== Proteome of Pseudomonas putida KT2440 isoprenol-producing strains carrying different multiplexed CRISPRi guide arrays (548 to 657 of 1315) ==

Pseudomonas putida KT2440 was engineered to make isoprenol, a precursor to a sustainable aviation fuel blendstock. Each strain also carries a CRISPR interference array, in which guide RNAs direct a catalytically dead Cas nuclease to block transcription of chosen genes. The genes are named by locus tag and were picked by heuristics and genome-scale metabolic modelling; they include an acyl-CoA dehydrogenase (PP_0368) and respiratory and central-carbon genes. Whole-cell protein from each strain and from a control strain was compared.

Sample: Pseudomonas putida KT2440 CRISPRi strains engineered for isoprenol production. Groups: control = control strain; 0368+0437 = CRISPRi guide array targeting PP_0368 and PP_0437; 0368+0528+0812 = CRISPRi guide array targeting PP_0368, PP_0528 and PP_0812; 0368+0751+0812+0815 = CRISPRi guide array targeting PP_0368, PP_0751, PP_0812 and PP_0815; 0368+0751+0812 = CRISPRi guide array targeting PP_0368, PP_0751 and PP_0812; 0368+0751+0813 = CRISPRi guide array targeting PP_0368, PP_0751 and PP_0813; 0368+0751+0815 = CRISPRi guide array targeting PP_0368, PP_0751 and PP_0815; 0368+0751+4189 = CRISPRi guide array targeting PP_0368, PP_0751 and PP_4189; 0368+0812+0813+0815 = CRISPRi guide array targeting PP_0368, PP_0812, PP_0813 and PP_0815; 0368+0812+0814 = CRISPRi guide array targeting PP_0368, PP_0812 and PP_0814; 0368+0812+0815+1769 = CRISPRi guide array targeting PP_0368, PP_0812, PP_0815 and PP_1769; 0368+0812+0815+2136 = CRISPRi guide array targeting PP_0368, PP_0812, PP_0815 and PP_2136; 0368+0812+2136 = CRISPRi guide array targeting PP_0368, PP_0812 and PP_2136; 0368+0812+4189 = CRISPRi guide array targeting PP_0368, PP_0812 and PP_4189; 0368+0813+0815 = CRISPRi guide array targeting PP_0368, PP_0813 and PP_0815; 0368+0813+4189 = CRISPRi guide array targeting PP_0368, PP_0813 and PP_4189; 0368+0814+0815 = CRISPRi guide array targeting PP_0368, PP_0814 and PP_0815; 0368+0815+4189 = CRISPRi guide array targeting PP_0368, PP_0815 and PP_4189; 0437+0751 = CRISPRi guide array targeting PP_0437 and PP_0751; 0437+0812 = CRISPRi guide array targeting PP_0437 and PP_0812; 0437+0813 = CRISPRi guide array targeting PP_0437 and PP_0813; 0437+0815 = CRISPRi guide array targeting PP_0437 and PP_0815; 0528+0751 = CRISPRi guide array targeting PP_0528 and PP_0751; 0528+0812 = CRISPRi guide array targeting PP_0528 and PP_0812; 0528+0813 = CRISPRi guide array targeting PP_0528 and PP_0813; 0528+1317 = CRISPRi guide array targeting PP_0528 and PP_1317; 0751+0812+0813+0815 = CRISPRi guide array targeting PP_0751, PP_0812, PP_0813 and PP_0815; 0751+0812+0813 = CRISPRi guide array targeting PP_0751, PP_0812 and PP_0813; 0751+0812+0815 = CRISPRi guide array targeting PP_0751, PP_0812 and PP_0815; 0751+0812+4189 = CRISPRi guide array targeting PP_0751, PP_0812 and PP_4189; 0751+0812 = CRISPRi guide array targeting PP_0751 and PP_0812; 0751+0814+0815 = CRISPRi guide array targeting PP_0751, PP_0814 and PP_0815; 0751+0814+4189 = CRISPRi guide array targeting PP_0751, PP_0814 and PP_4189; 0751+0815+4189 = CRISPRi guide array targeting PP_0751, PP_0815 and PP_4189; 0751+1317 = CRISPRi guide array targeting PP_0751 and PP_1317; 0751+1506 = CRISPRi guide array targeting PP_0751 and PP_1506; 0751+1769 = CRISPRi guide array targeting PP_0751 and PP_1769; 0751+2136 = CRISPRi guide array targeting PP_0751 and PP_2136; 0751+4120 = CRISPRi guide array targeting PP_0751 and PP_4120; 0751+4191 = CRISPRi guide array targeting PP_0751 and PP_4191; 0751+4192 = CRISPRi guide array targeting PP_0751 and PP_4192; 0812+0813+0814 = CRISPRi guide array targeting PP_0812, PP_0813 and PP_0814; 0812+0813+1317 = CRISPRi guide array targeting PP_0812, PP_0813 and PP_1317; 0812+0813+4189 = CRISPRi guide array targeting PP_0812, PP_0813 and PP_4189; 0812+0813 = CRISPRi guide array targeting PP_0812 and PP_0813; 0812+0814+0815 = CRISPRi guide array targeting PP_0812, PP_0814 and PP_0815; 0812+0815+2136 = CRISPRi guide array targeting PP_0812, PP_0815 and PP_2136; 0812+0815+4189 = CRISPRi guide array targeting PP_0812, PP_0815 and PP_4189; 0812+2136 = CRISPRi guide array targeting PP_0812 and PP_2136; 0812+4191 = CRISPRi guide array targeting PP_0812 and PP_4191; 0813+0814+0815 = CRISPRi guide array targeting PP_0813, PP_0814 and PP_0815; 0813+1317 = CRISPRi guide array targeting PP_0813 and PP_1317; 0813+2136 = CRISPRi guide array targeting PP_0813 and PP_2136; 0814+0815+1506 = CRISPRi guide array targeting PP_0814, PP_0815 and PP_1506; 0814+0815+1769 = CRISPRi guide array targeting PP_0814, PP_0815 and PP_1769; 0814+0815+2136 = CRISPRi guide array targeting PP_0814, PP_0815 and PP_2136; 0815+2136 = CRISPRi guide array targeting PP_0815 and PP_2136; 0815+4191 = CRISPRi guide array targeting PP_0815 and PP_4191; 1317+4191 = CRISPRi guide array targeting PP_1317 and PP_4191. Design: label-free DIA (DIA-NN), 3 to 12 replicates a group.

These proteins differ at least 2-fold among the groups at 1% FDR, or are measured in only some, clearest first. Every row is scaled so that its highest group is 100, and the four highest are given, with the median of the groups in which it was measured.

- PP_4937 (Toluene tolerance protein) [Q88D90]; 0437+0815 (100), 0368+0812+0815+2136 (97), 0815+2136 (95), 0814+0815+1506 (93), median of 59 (65)
- glnD (Bifunctional uridylyltransferase/uridylyl-removing enzyme) [Q88MI2]; 0813+0814+0815 (100), 0812+0814+0815 (99), 0815+2136 (96), 0812+0813+4189 (91), median of 59 (62)
- PP_1795 (Uncharacterized protein) [Q88LY1]; 0368+0813+4189 (100), 0751+2136 (93), 0751+1317 (85), 0368+0751+4189 (75), median of 55 (46)
- spuC-II (Polyamine:pyruvate transaminase) [Q88CJ8]; 0528+1317 (100), 1317+4191 (85), 0751+4192 (80), 0751+0812+0813+0815 (74), median of 59 (56)
- purN (Phosphoribosylglycinamide formyltransferase) [Q88MB0]; 0751+1317 (100), 0368+0812+0815+1769 (97), 0812+0813+1317 (91), 0368+0751+4189 (86), median of 59 (25)
- folA (Dihydrofolate reductase) [Q88CP8]; 0812+0815+4189 (100), 0368+0751+4189 (99), 0368+0813+4189 (97), 0368+0751+0812+0815 (95), median of 59 (63)
- PP_0063 (Lipid A biosynthesis lauroyl acyltransferase) [Q88RR6]; 0812+0813+0814 (100), 0368+0751+0813 (83), 0368+0814+0815 (79), 0368+0751+4189 (69), median of 57 (40)
- ribE (Riboflavin synthase) [Q88QH8]; 0814+0815+1506 (100), 0751+1317 (91), 0815+2136 (89), 0813+1317 (87), median of 58 (72)
- rpsC (Small ribosomal subunit protein uS3) [Q88QM9]; 0751+1317 (100), 0751+2136 (96), 0368+0812+2136 (96), control (91), median of 59 (67)
- fdhE (Protein FdhE homolog) [Q88QJ9]; 0528+1317 (100), 0813+0814+0815 (91), 0812+0814+0815 (86), 0812+0815+4189 (82), median of 51 (54)
- mnmA (tRNA-specific 2-thiouridylase MnmA) [Q88FR9]; 0368+0751+0812 (100), 0368+0812+0814 (95), 0368+0751+0813 (91), 0368+0751+4189 (89), median of 59 (68)
- guaD (Guanine deaminase) [Q88F18]; 0751+0812+0815 (100), 0814+0815+1769 (92), 0751+1317 (83), 0751+0812+0813 (82), median of 59 (66)
- surE (5'-nucleotidase SurE) [Q88MF1]; 0368+0751+0815 (100), 0368+0812+0815+2136 (98), 0368+0814+0815 (96), 0812+0813+0814 (88), median of 58 (61)
- ribF (Riboflavin biosynthesis protein) [Q88Q93]; 0368+0812+2136 (100), 0368+0812+0815+2136 (80), 0368+0813+0815 (78), 0368+0812+0813+0815 (76), median of 59 (49)
- PP_1078 (ABC transporter, ATP-binding protein) [Q88NX5]; 0368+0813+4189 (100), 0751+2136 (95), 0528+1317 (90), 0368+0814+0815 (90), median of 59 (67)
- gltR-II (DNA-binding response regulator) [Q88P41]; 0368+0813+4189 (100), 0751+1317 (97), 0751+2136 (97), 0528+1317 (95), median of 59 (65)
- nuoI (NADH-quinone oxidoreductase subunit I) [Q88FH0]; 0814+0815+1769 (100), 0751+1506 (100), 0751+0814+4189 (100), 0368+0813+4189 (91), median of 59 (69)
- PP_1838 (Sulfatase N-terminal domain-containing protein) [Q88LT9]; 0751+0812+0815 (100), 0368+0812+2136 (81), 0813+1317 (74), 0368+0751+0815 (74), median of 54 (50)
- PP_1209 (Cold-shock protein) [Q88NJ8]; 0368+0815+4189 (100), 0528+1317 (99), 0368+0751+0812+0815 (95), 0751+0812+0815 (94), median of 58 (52)
- acnB (Aconitate hydratase B) [Q88KF1]; 0814+0815+1506 (100), 0812+0814+0815 (94), 0814+0815+1769 (92), 0751+1506 (92), median of 59 (73)
- nuoB (NADH-quinone oxidoreductase subunit B) [Q88FH6]; 0814+0815+1769 (100), 0528+0751 (99), 0437+0751 (98), 0751+1317 (91), median of 59 (63)
- sodA (Superoxide dismutase) [Q88PA4]; 0528+0751 (100), 0751+0812+4189 (80), 0812+0813+1317 (75), 0812+0813+0814 (71), median of 26 (33)
- rmf (Ribosome modulation factor) [A0A140FW57]; 0437+0751 (100), 0751+1317 (55), 0368+0751+4189 (41), 1317+4191 (40), median of 56 (24)
- hisB (Imidazoleglycerol-phosphate dehydratase) [Q88R45]; 0528+0812 (100), 0368+0751+4189 (100), 0368+0814+0815 (98), 0812+0813+0814 (95), median of 59 (60)
- atpC (ATP synthase epsilon chain) [Q88BX5]; 0528+0813 (100), 0751+0812 (97), 0812+0813+1317 (97), 0813+2136 (96), median of 59 (64)
- PP_1026 (Peptidase, M23/M37 family) [Q88P27]; 0751+4192 (100), 0368+0812+0813+0815 (84), 0368+0813+0815 (82), 0751+0812+0813+0815 (80), median of 59 (51)
- PP_2132 (Universal stress protein) [Q88L05]; 0812+0813+1317 (100), 0814+0815+1769 (94), 0368+0814+0815 (93), 0812+0815+4189 (90), median of 59 (73)
- PP_1236 (Glycine cleavage system transcriptional repressor) [Q88NH3]; 0368+0812+0814 (100), 0368+0751+0812 (99), 0368+0751+0813 (97), 0368+0814+0815 (90), median of 59 (38)
- PP_0111 (Electron transport protein SCO1/SenC) [Q88RL8]; 0368+0528+0812 (100), 0528+0813 (95), 0814+0815+1506 (93), 0751+4120 (92), median of 59 (55)
- livK (Branched-chain amino acids ABC transporter-periplasmic leucine binding subunit) [Q88NR4]; 0528+0813 (100), 0528+1317 (92), 0813+2136 (91), 0528+0812 (88), median of 59 (66)
- PP_1060 (Glutamate synthase, large subunit) [Q88NZ3]; 0812+0814+0815 (100), 0437+0815 (89), 0814+0815+1506 (84), 0751+0812+0815 (82), median of 59 (57)
- PP_0215 (Response regulator) [Q88RB8]; 0368+0814+0815 (100), 0813+0814+0815 (97), 0528+1317 (92), 0368+0751+0815 (91), median of 59 (38)
- yjdM (Alkylphosphonate utilization protein) [Q88Q12]; 0812+4191 (100), 0812+0814+0815 (89), 0751+0814+0815 (87), 0368+0528+0812 (85), median of 59 (63)
- eutC (Ethanolamine ammonia-lyase small subunit) [Q88QF2]; 0751+4191 (100), 1317+4191 (93), 0751+1506 (93), 0812+0813 (93), median of 59 (59)
- PP_4552 (MaoC-like domain-containing protein) [Q88EB4]; 0751+4120 (100), 0368+0812+2136 (99), 0813+2136 (93), 0528+0751 (85), median of 59 (50)
- aphA (Acetylpolyamine aminohydrolase) [Q88C43]; 0751+0812+0815 (100), 0751+1506 (88), 0751+4120 (86), 0815+4191 (79), median of 42 (24)
- ybeZ (PhoH-like protein) [Q88DN7]; 0751+1769 (100), 0528+0751 (99), 0368+0751+4189 (88), 0751+0812 (88), median of 59 (66)
- mdtB (Multidrug efflux transport system-membrane subunit) [A0A140FWF8]; 0368+0813+0815 (100), 0437+0751 (100), 0751+0812+0813+0815 (91), 0751+1317 (90), median of 46 (55)
- visC (Oxidoreductase involved in anerobic synthesis of ubiquinone, FAD/NAD(P)-binding domain) [Q88CI4]; 0751+0812+4189 (100), 0813+1317 (97), 0814+0815+2136 (96), 0813+2136 (96), median of 59 (67)
- ctpA (Carboxy-terminal-processing protease) [Q88CX2]; 0814+0815+1506 (100), 0751+4192 (93), 0751+0812+0815 (92), 0815+2136 (91), median of 59 (72)
- glcB (Malate synthase G) [Q88QX8]; 0528+0751 (100), 0437+0813 (98), 0751+0812+0815 (96), 0437+0812 (95), median of 59 (65)
- pabA (Aminodeoxychorismate synthase / para-aminobenzoate synthase multi-enzyme complex) [Q88QR8]; 0751+1769 (100), 0814+0815+1769 (94), 0437+0813 (87), control (86), median of 59 (57)
- yihS (Aldose-ketose isomerase) [Q88P39]; 0812+0813+0814 (100), 0528+0813 (88), 0368+0814+0815 (88), 0368+0812+0814 (85), median of 59 (62)
- PP_3527 (Transcriptional regulator, TetR family) [Q88H38]; 0815+4191 (100), 0812+4191 (94), 0368+0528+0812 (90), 0751+1506 (87), median of 59 (43)
- PP_5267 (Cytochrome c5) [Q88CB4]; 0812+0815+4189 (100), 0812+0813 (85), 0812+0813+0814 (81), 0437+0812 (79), median of 58 (50)
- nuoH (NADH-quinone oxidoreductase subunit H) [Q88FH1]; 0815+4191 (100), 0751+0812+0815 (93), 0751+1506 (92), 0368+0751+4189 (88), median of 59 (62)
- PP_0615 (Branched-chain amino acid ABC transporter, ATP-binding protein) [Q88Q80]; 0751+1769 (100), 0751+4120 (99), 0528+0751 (92), 0751+4191 (79), median of 58 (44)
- PP_3705 (GAF domain-containing protein) [Q88GL6]; 0368+0812+0815+2136 (100), 0812+0815+2136 (96), 0368+0813+0815 (92), 0368+0812+0814 (91), median of 59 (53)
- PP_0725 (Conserved hypothetical TPR repeat protein) [Q88PX3]; 0812+0814+0815 (100), 0751+0812+0813 (98), 0812+0813+1317 (88), 0751+0812+0815 (87), median of 59 (52)
- PP_2354 (histidine kinase) [Q88KD6]; 0368+0814+0815 (100), 0368+0813+0815 (94), 0368+0751+0815 (93), 0368+0751+0812 (82), median of 57 (57)
- rpmF (Large ribosomal subunit protein bL32) [Q88LL9]; 0751+2136 (100), 0437+0751 (94), 0751+1317 (88), 0751+1769 (87), median of 58 (55)
- hmgC (Maleylacetoacetate isomerase) [Q88E49]; 0368+0813+0815 (100), 0368+0812+0815+2136 (97), 0812+0813+4189 (96), 0813+0814+0815 (95), median of 56 (56)
- sspB (ClpXP protease specificity-enhancing factor) [Q88N91]; 0812+0813+1317 (100), 0812+0813+4189 (94), 0368+0812+2136 (93), 0368+0751+0812 (83), median of 45 (32)
- PP_1901 (UPF0434 protein PP_1901) [Q88LM8]; 0751+0812 (100), 0813+2136 (93), 0812+0813 (87), 0368+0815+4189 (86), median of 58 (48)
- ttgA (Probable efflux pump periplasmic linker TtgA) [Q88N30]; 0751+1769 (100), 0751+2136 (97), control (88), 0814+0815+1769 (87), median of 59 (64)
- PP_5641 (Uncharacterized protein) [A0A140FWJ4]; 0814+0815+1506 (100), 0437+0812 (98), 0815+2136 (96), 0751+0814+0815 (93), median of 59 (74)
- ahpC (Alkyl hydroperoxide reductase C) [Q88K52]; 0751+1769 (100), 0751+1317 (86), control (86), 0751+2136 (83), median of 59 (69)
- PP_5710 (Lipoprotein) [A0A140FWR3]; 0751+1317 (100), 0751+2136 (99), 0815+4191 (79), 0437+0751 (72), median of 49 (39)
- PP_2257 (Aerotaxis receptor) [Q88KN3]; 0751+2136 (100), 0368+0751+4189 (99), 0368+0812+0815+1769 (99), 0812+0815+2136 (98), median of 59 (64)
- rlmD (23S rRNA (uracil(1939)-C(5))-methyltransferase RlmD) [Q88MB9]; 0812+0815+4189 (100), 0368+0812+0815+1769 (99), 0751+0812+0813 (99), 0368+0815+4189 (93), median of 58 (46)
- tusD (Sulfur transfer protein complex, TusD subunit) [Q88FT9]; 0528+0751 (100), 0751+0812 (97), 0751+0812+0813 (97), 0368+0812+2136 (94), median of 57 (56)
- fabA (3-hydroxydecanoyl-[acyl-carrier-protein] dehydratase) [Q88FC4]; 0368+0812+2136 (100), 0528+0813 (94), 0437+0813 (94), 0751+0812 (94), median of 59 (74)
- gmhB (D-glycero-beta-D-manno-heptose-1,7-bisphosphate 7-phosphatase) [Q88RS0]; 0528+0751 (100), 0751+1506 (86), 0815+2136 (84), 0437+0751 (82), median of 47 (9)
- PP_4574 (VWA domain-containing protein) [Q88E92]; 0812+0813+1317 (100), 0368+0812+0815+1769 (51), 0751+1769 (47), 0368+0815+4189 (46), median of 45 (18)
- PP_1968 (TetR family transcriptional regulator) [Q88LG5]; 0815+2136 (100), 0814+0815+1506 (81), 0437+0815 (65), 0812+2136 (59), median of 58 (35)
- pcnB (Poly(A) polymerase I) [Q88DX1]; 0368+0812+2136 (100), 0368+0812+0815+2136 (98), 0368+0751+0812+0815 (93), 0368+0812+0815+1769 (91), median of 59 (67)
- PP_1121 (OmpA family protein) [Q88NT3]; 0528+0813 (100), 0751+1769 (97), 0437+0813 (91), 0814+0815+1769 (91), median of 59 (75)
- PP_2664 (histidine kinase) [Q88JI5]; 0528+1317 (100), 0813+1317 (33), control (14), 0751+1506 (7), median of 8 (6)
- spuI (Glutamylpolyamine synthetase) [Q88CJ6]; 0368+0812+2136 (100), 0812+0813+4189 (98), 0812+0813+1317 (91), 0528+0751 (89), median of 59 (60)
- PP_0747 (Hypoxanthine-guanine phosphoribosyltransferase) [Q88PV1]; 0368+0751+0812 (100), 0368+0751+0813 (94), 0815+2136 (74), 0813+2136 (72), median of 34 (57)
- PP_1499 (Flavohemoglobin expression-modulating QEGLA motif protein) [Q88MS0]; 0812+0814+0815 (100), 0368+0751+0812+0815 (93), 0751+0812+0813 (91), 0368+0751+0812 (91), median of 59 (63)
- pip (Proline iminopeptidase) [Q88D01]; 0813+0814+0815 (100), 0812+0814+0815 (99), 0815+2136 (98), 0368+0751+0815 (96), median of 59 (61)
- PP_4146 (Peptide ABC transporter, periplamic peptide-binding protein) [Q88FF1]; 0815+2136 (100), 0368+0751+0813 (99), 0812+0814+0815 (94), 0368+0814+0815 (91), median of 37 (28)
- PP_0657 (Amino acid ABC transporter, periplasmic amino acid-binding protein) [Q88Q41]; 0814+0815+1506 (100), 0812+0814+0815 (93), 0368+0528+0812 (90), 0815+4191 (89), median of 58 (37)
- braF (High-affinity branched-chain amino acid transport ATP-binding protein BraF) [Q88DG1]; 0812+0815+2136 (100), 0813+2136 (87), 0812+2136 (84), 0528+1317 (82), median of 58 (27)
- PP_0581 (3-oxoacyl-(Acyl-carrier-protein) reductase) [Q88QB3]; 0437+0812 (100), 0368+0814+0815 (93), 0812+0814+0815 (85), 0814+0815+1769 (82), median of 59 (48)
- mltB (Membrane-bound lytic murein transglycosylase B) [Q88DM0]; 0813+2136 (100), 0812+0815+2136 (95), 0751+1506 (93), 0751+0812+0813+0815 (91), median of 59 (66)
- ureA (Urease subunit gamma) [Q88J06]; 0751+4120 (100), 0813+0814+0815 (73), 0528+1317 (71), 0814+0815+1769 (70), median of 59 (39)
- ppkB (ADP/GDP-polyphosphate phosphotransferase) [Q88PY6]; 0368+0814+0815 (100), 0812+0813+0814 (90), 0368+0813+0815 (87), 0437+0813 (75), median of 59 (53)
- PP_0285 (Probable Fe(2+)-trafficking protein) [Q88R49]; 0368+0751+4189 (100), 0751+1317 (99), 0437+0751 (92), 0812+0813+4189 (92), median of 50 (33)
- PP_3186 (Aminopyrimidine aminohydrolase) [Q88I16]; 0528+0812 (100), 0751+1317 (92), 0368+0812+0813+0815 (90), 0368+0813+0815 (85), median of 59 (58)
- PP_4682 (Uncharacterized protein) [Q88DY6]; 0751+4120 (100), 0751+1769 (86), 0751+4192 (82), 0812+0813 (82), median of 59 (52)
- PP_1245 (SH3b domain-containing protein) [Q88NG4]; 0368+0751+4189 (100), 0751+1317 (94), 0437+0751 (70), 0812+0813+4189 (55), median of 33 (38)
- rpsR (Small ribosomal subunit protein bS18) [Q88DE9]; 0751+1317 (100), 0751+2136 (93), 0368+0812+2136 (85), control (84), median of 59 (58)
- hemN (Coproporphyrinogen-III oxidase) [Q88F35]; 0751+2136 (100), 0751+1317 (100), 0812+4191 (64), 0751+4192 (44), median of 15 (33)
- PP_2486 (NADH-dependent flavin oxidoreductase, Oye family) [Q88K07]; 0751+2136 (100), 0368+0812+4189 (57), 0751+1317 (56), 0368+0812+2136 (32), median of 48 (14)
- PP_1057 (Transcriptional regulator, PadR family) [Q88NZ6]; 0368+0751+0812+0815 (100), 0368+0812+0815+2136 (90), 0368+0751+0815 (88), 0812+0813+0814 (81), median of 58 (38)
- PP_1633 (Quorum-sensing-regulated virulence factor) [Q88ME0]; 0368+0814+0815 (100), 0751+0812+0815 (96), 0368+0751+0812 (94), 0812+0813+4189 (92), median of 59 (73)
- trmJ (tRNA (cytidine/uridine-2'-O-)-methyltransferase TrmJ) [Q88PL1]; 0368+0812+2136 (100), 0751+4192 (100), 1317+4191 (100), 0368+0814+0815 (99), median of 59 (83)
- hrpA (ATP-dependent helicase HrpA) [Q88EC0]; 0751+4192 (100), 0813+1317 (97), 1317+4191 (95), 0812+2136 (89), median of 59 (62)
- ureB (Urease subunit beta) [Q88J05]; 0812+0814+0815 (100), 0815+2136 (94), 0368+0751+0815 (93), 0368+0814+0815 (89), median of 58 (48)
- PP_2128 (CheV-like chemotaxis protein) [Q88L09]; 0751+1317 (100), 0751+2136 (77), 0368+0812+0815+1769 (76), 0814+0815+2136 (74), median of 59 (48)
- cysB (Transcriptional dual regulator / CysB-O-acetyl-L-serine) [Q88KG3]; 0751+4191 (100), 0437+0813 (78), 0368+0528+0812 (73), 0437+0812 (73), median of 59 (62)
- PP_2307 (CHAD domain-containing protein) [Q88KI3]; 0437+0813 (100), 0813+0814+0815 (96), 0815+2136 (82), 0812+0814+0815 (81), median of 59 (58)
- gstA (Protein GstA) [Q88NP5]; 0437+0815 (100), 0437+0812 (85), 0751+4192 (75), 0812+0814+0815 (73), median of 58 (42)
- dusA (tRNA-dihydrouridine(20/20a) synthase) [Q88KX0]; 0528+0812 (100), 0751+0814+0815 (80), 0368+0813+0815 (78), 0751+0812+0813 (75), median of 58 (52)
- gcvH1 (Glycine cleavage system H protein 1) [Q88P64]; 0437+0751 (100), 0751+4120 (93), 0751+2136 (68), 0812+2136 (68), median of 59 (38)
- PP_0416 (Phosphoglycolate phosphatase) [Q88QS2]; 0751+1506 (100), 0528+0813 (92), 0751+1769 (87), 0368+0751+0813 (40), median of 48 (18)
- PP_2361 (Chaperone protein) [Q88KC9]; 0437+0813 (100), 0528+0813 (83), 0528+1317 (78), 0813+1317 (75), median of 59 (39)
- dctD-I (C4-dicarboxylate transport transcriptional regulatory protein) [Q88R71]; 0751+0812+0813 (100), 0815+2136 (99), 0813+0814+0815 (95), 0751+0812+0813+0815 (84), median of 57 (45)
- PP_0564 (DUF2333 family protein) [Q88QD0]; 0814+0815+1506 (100), 0368+0814+0815 (100), 0751+4191 (100), 0751+0812+0815 (99), median of 59 (83)
- ttgB (Probable efflux pump membrane transporter TtgB) [Q88N31]; 0812+0813 (100), 0812+4191 (95), 0528+0751 (90), 0813+2136 (89), median of 59 (59)
- PP_2652 (Hydratase/decarboxylase) [Q88JJ7]; 0368+0751+4189 (100), 0814+0815+1506 (40), 0368+0813+4189 (32), 0815+2136 (31), median of 21 (25)
- bkdAA (2-oxoisovalerate dehydrogenase subunit alpha) [Q88EQ2]; 0815+4191 (100), 0528+0813 (90), 0528+0751 (76), 0751+1506 (60), median of 47 (28)
- trhO (tRNA uridine(34) hydroxylase) [Q88M17]; 0751+1317 (100), 0751+2136 (91), 0812+4191 (89), 0368+0813+4189 (85), median of 38 (41)
- PP_4881 (Iron ABC transporter, periplasmic iron-binding protein) [Q88DE5]; 0812+0813+1317 (100), 0437+0813 (99), 0368+0813+0815 (93), 0368+0751+0812 (90), median of 59 (73)
- PP_1274 (Oxidoreductase, short-chain dehydrogenase/reductase family) [Q88ND8]; 0751+0812+0815 (100), 0813+0814+0815 (91), 0751+4191 (82), 0815+2136 (73), median of 58 (47)
- PP_3622 (Isoquinoline 1-oxidoreductase, beta subunit) [Q88GU5]; 0437+0813 (100), 0813+0814+0815 (95), 0437+0815 (93), 0437+0812 (75), median of 47 (19)
- artJ (L-arginine ABC transporter-periplasmic binding subunit) [Q88R52]; 0528+0813 (100), 0437+0813 (91), 0813+2136 (77), 0812+0815+4189 (76), median of 59 (64)
- rpmI (Large ribosomal subunit protein bL35) [Q88K25]; 0368+0812+2136 (100), 0368+0813+4189 (89), 0751+0814+4189 (74), 0812+0813+1317 (73), median of 54 (38)